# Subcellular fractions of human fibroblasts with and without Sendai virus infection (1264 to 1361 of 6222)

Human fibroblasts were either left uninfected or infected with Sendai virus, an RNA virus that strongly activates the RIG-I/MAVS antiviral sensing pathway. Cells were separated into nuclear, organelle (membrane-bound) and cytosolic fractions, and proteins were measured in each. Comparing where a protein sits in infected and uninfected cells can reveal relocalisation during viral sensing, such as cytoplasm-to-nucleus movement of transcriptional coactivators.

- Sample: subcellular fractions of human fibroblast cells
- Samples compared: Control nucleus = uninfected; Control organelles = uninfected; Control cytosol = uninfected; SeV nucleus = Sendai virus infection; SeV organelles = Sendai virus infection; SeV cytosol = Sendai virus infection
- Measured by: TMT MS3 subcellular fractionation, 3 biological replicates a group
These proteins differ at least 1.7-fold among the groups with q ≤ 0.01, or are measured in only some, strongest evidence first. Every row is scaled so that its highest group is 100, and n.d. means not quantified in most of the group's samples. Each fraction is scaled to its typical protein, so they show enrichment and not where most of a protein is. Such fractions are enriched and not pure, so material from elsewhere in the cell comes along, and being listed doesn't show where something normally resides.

| gene | name | Control nucleus | Control organelles | Control cytosol | SeV nucleus | SeV organelles | SeV cytosol |
| --- | --- | --- | --- | --- | --- | --- | --- |
| DNPEP | Aspartyl aminopeptidase | 16 | 18 | 100 | 17 | 17 | 97 |
| TMED5 | Transmembrane emp24 domain-containing protein 5 | 53 | 96 | 14 | 51 | 100 | 13 |
| NDUFB3 | NADH dehydrogenase [ubiquinone] 1 beta subcomplex subunit 3 | 62 | 100 | 12 | 57 | 82 | 11 |
| PSMD5 | 26S proteasome non-ATPase regulatory subunit 5 | 17 | 21 | 90 | 15 | 24 | 100 |
| STARD13 | StAR-related lipid transfer protein 13 | 15 | 31 | 92 | 16 | 37 | 100 |
| H2BC20P | Putative histone H2B type 2-C | 88 | 18 | 11 | 100 | 17 | 9 |
| CHM | Rab proteins geranylgeranyltransferase component A 1 | 14 | 18 | 96 | 14 | 18 | 100 |
| WRAP53 | Telomerase Cajal body protein 1 | 33 | 14 | 89 | 32 | 15 | 100 |
| PTBP1 | Polypyrimidine tract-binding protein 1 | 88 | 27 | 21 | 100 | 23 | 19 |
| TSPAN31 | Tetraspanin-31 | 29 | 100 | 12 | 30 | 98 | 10 |
| SRPRA | Signal recognition particle receptor subunit alpha | 81 | 100 | 24 | 82 | 97 | 22 |
| NDUFV1 | NADH dehydrogenase [ubiquinone] flavoprotein 1, mitochondrial | 86 | 100 | 20 | 79 | 90 | 18 |
| ZEB1 | Zinc finger E-box-binding homeobox 1 | 95 | 18 | 35 | 100 | 17 | 29 |
| SAP18 | Histone deacetylase complex subunit SAP18 | 90 | 19 | 16 | 100 | 15 | 16 |
| LRBA | Lipopolysaccharide-responsive and beige-like anchor protein | 19 | 27 | 97 | 20 | 32 | 100 |
| ZMYND11 | Zinc finger MYND domain-containing protein 11 | 100 | 20 | 17 | 89 | 19 | 14 |
| ERH | Enhancer of rudimentary homolog | 99 | 22 | 24 | 100 | 16 | 19 |
| ACTG1 | Actin, cytoplasmic 2 | 28 | 18 | 82 | 30 | 22 | 100 |
| MAN1B1 | Endoplasmic reticulum mannosyl-oligosaccharide 1,2-alpha-mannosidase | 34 | 100 | 17 | 36 | 94 | 17 |
| MAPRE3 | Microtubule-associated protein RP/EB family member 3 | 18 | 28 | 90 | 20 | 28 | 100 |
| ATF3 | Cyclic AMP-dependent transcription factor ATF-3 | 9 | 11 | 12 | 100 | 20 | 14 |
| DDOST | Dolichyl-diphosphooligosaccharide--protein glycosyltransferase 48 kDa subunit | 80 | 100 | 14 | 84 | 100 | 14 |
| RNF114 | E3 ubiquitin-protein ligase RNF114 | 21 | 17 | 100 | 24 | 22 | 96 |
| NUP153 | Nuclear pore complex protein Nup153 | 100 | 18 | 19 | 94 | 18 | 19 |
| CEP97 | Centrosomal protein of 97 kDa | 14 | 27 | 89 | 12 | 29 | 100 |
| REEP5 | Receptor expression-enhancing protein 5 | 62 | 100 | 15 | 74 | 98 | 12 |
| ITGAV | Integrin alpha-V | 60 | 100 | 21 | 57 | 94 | 19 |
| ZNG1A | Zinc-regulated GTPase metalloprotein activator 1A | 13 | 16 | 96 | 12 | 19 | 100 |
| MTMR3 | Phosphatidylinositol-3,5-bisphosphate 3-phosphatase MTMR3 | 14 | 22 | 96 | 17 | 22 | 100 |
| MFN2 | Mitofusin-2 | 65 | 100 | 19 | 63 | 91 | 19 |
| MET | Hepatocyte growth factor receptor | 63 | 100 | 22 | 54 | 81 | 18 |
| EIF2B5 | Translation initiation factor eIF2B subunit epsilon | 15 | 46 | 91 | 17 | 40 | 100 |
| LRRC8D | Volume-regulated anion channel subunit LRRC8D | 70 | 100 | 17 | 68 | 92 | 18 |
| SC5D | Lathosterol oxidase | 76 | 100 | 14 | 75 | 86 | 12 |
| PPP1R10 | Serine/threonine-protein phosphatase 1 regulatory subunit 10 | 100 | 21 | 20 | 96 | 20 | 17 |
| RTF1 | RNA polymerase-associated protein RTF1 homolog | 53 | 19 | 87 | 42 | 19 | 100 |
| TOP2A | DNA topoisomerase 2-alpha | 97 | 36 | 21 | 100 | 28 | 17 |
| DERA | Deoxyribose-phosphate aldolase | 15 | 42 | 100 | 16 | 34 | 94 |
| RABGAP1L | Rab GTPase-activating protein 1-like | 13 | 23 | 96 | 15 | 26 | 100 |
| NDUFV2 | NADH dehydrogenase [ubiquinone] flavoprotein 2, mitochondrial | 69 | 100 | 20 | 66 | 83 | 19 |
| WDR33 | pre-mRNA 3' end processing protein WDR33 | 100 | 25 | 21 | 99 | 17 | 18 |
| UTP4 | U3 small nucleolar RNA-associated protein 4 homolog | 100 | 23 | 18 | 92 | 21 | 17 |
| CHTOP | Chromatin target of PRMT1 protein | 100 | 23 | 13 | 89 | 17 | 11 |
| GALNT2 | Polypeptide N-acetylgalactosaminyltransferase 2 | 40 | 100 | 15 | 41 | 82 | 15 |
| TNC | Tenascin | 44 | 92 | 22 | 48 | 100 | 24 |
| KIF13A | Kinesin-like protein KIF13A | 19 | 32 | 99 | 19 | 33 | 100 |
| DNAJC5 | DnaJ homolog subfamily C member 5 | 47 | 100 | 15 | 39 | 99 | 13 |
| KIF11 | Kinesin-like protein KIF11 | 20 | 40 | 100 | 18 | 40 | 95 |
| CCDC43 | Coiled-coil domain-containing protein 43 | 11 | 16 | 92 | 10 | 16 | 100 |
| ASB6 | Ankyrin repeat and SOCS box protein 6 | 15 | 19 | 89 | 18 | 21 | 100 |
| RIPK2 | Receptor-interacting serine/threonine-protein kinase 2 | 15 | 27 | 76 | 18 | 31 | 100 |
| SERPINB9 | Serpin B9 | 7 | 12 | 100 | 8 | 11 | 80 |
| MPHOSPH6 | M-phase phosphoprotein 6 | 100 | 21 | 29 | 91 | 18 | 28 |
| DKC1 | H/ACA ribonucleoprotein complex subunit DKC1 | 96 | 19 | 19 | 100 | 18 | 17 |
| YARS2 | Tyrosine--tRNA ligase, mitochondrial | 83 | 100 | 17 | 82 | 91 | 14 |
| PRKCI | Protein kinase C iota type | 11 | 18 | 97 | 10 | 19 | 100 |
| KCMF1 | E3 ubiquitin-protein ligase KCMF1 | 12 | 16 | 100 | 11 | 19 | 91 |
| WBP4 | WW domain-binding protein 4 | 92 | 22 | 100 | 85 | 16 | 100 |
| WDR77 | Methylosome protein WDR77 | 19 | 15 | 92 | 20 | 15 | 100 |
| SRSF4 | Serine/arginine-rich splicing factor 4 | 100 | 20 | 29 | 88 | 17 | 30 |
| BROX | BRO1 domain-containing protein BROX | 16 | 19 | 90 | 16 | 21 | 100 |
| INPP4B | Inositol polyphosphate 4-phosphatase type II | 19 | 29 | 94 | 20 | 31 | 100 |
| HNRNPH1 | Heterogeneous nuclear ribonucleoprotein H | 98 | 18 | 27 | 100 | 19 | 26 |
| HNRNPA2B1 | Heterogeneous nuclear ribonucleoproteins A2/B1 | 97 | 18 | 20 | 100 | 17 | 19 |
| KLC1 | Kinesin light chain 1 | 11 | 18 | 91 | 11 | 18 | 100 |
| SRSF1 | Serine/arginine-rich splicing factor 1 | 100 | 18 | 28 | 96 | 17 | 27 |
| NDUFS1 | NADH-ubiquinone oxidoreductase 75 kDa subunit, mitochondrial | 87 | 100 | 18 | 76 | 91 | 21 |
| RIPOR1 | Rho family-interacting cell polarization regulator 1 | 19 | 35 | 100 | 23 | 39 | 100 |
| GAPVD1 | GTPase-activating protein and VPS9 domain-containing protein 1 | 12 | 23 | 99 | 14 | 25 | 100 |
| RPS6KA1 | Ribosomal protein S6 kinase alpha-1 | 10 | 25 | 67 | 11 | 24 | 100 |
| ELOC | Elongin-C | 33 | 16 | 99 | 34 | 17 | 100 |
| CLNS1A | Methylosome subunit pICln | 18 | 23 | 97 | 16 | 20 | 100 |
| RIC8A | Chaperone Ric-8A | 18 | 38 | 97 | 16 | 39 | 100 |
| FTSJ1 | tRNA (cytidine(32)/guanosine(34)-2'-O)-methyltransferase | 13 | 15 | 86 | 15 | 15 | 100 |
| EIF1AD | Probable RNA-binding protein EIF1AD | 8 | 9 | 100 | 8 | 10 | 90 |
| TSTD2 | Thiosulfate sulfurtransferase/rhodanese-like domain-containing protein 2 | 11 | 17 | 99 | 13 | 17 | 100 |
| HSPA2 | Heat shock-related 70 kDa protein 2 | 20 | 18 | 100 | 23 | 18 | 89 |
| NNT | NAD(P) transhydrogenase, mitochondrial | 76 | 96 | 16 | 71 | 100 | 16 |
| ATP2B1 | Plasma membrane calcium-transporting ATPase 1 | 62 | 95 | 16 | 63 | 100 | 16 |
| TMEM214 | Transmembrane protein 214 | 97 | 97 | 18 | 100 | 93 | 16 |
| RECQL5 | ATP-dependent DNA helicase Q5 | 94 | 18 | 15 | 100 | 16 | 15 |
| PABPN1 | Polyadenylate-binding protein 2 | 92 | 15 | 15 | 100 | 13 | 11 |
| UBE2J1 | Ubiquitin-conjugating enzyme E2 J1 | 61 | 98 | 16 | 62 | 100 | 14 |
| MIER1 | Mesoderm induction early response protein 1 | 81 | 20 | 87 | 70 | 17 | 100 |
| CHCHD3 | MICOS complex subunit MIC19 | 99 | 100 | 17 | 87 | 89 | 17 |
| COL12A1 | Collagen alpha-1(XII) chain | 69 | 100 | 21 | 68 | 96 | 21 |
| COPS4 | COP9 signalosome complex subunit 4 | 42 | 18 | 100 | 37 | 17 | 90 |
| SEC22B | Vesicle-trafficking protein SEC22b | 65 | 100 | 21 | 62 | 94 | 20 |
| WDHD1 | WD repeat and HMG-box DNA-binding protein 1 | 100 | 24 | 69 | 92 | 22 | 73 |
| XIAP | E3 ubiquitin-protein ligase XIAP | 14 | 16 | 94 | 14 | 17 | 100 |
| RRM2 | Ribonucleoside-diphosphate reductase subunit M2 | 15 | 26 | 100 | 17 | 32 | 97 |
| TBL2 | Transducin beta-like protein 2 | 92 | 95 | 19 | 98 | 100 | 18 |
| UTP23 | rRNA-processing protein UTP23 homolog | 91 | 20 | 14 | 100 | 18 | 13 |
| SAFB2 | Scaffold attachment factor B2 | 90 | 22 | 18 | 100 | 17 | 18 |
| CDC40 | Pre-mRNA-processing factor 17 | 100 | 24 | 23 | 98 | 19 | 21 |
| HDLBP | Vigilin | 76 | 100 | 24 | 73 | 98 | 21 |
| UBE2L6 | Ubiquitin/ISG15-conjugating enzyme E2 L6 | 12 | 18 | 81 | 14 | 25 | 100 |
| RRP7A | Ribosomal RNA-processing protein 7 homolog A | 100 | 21 | 17 | 92 | 19 | 14 |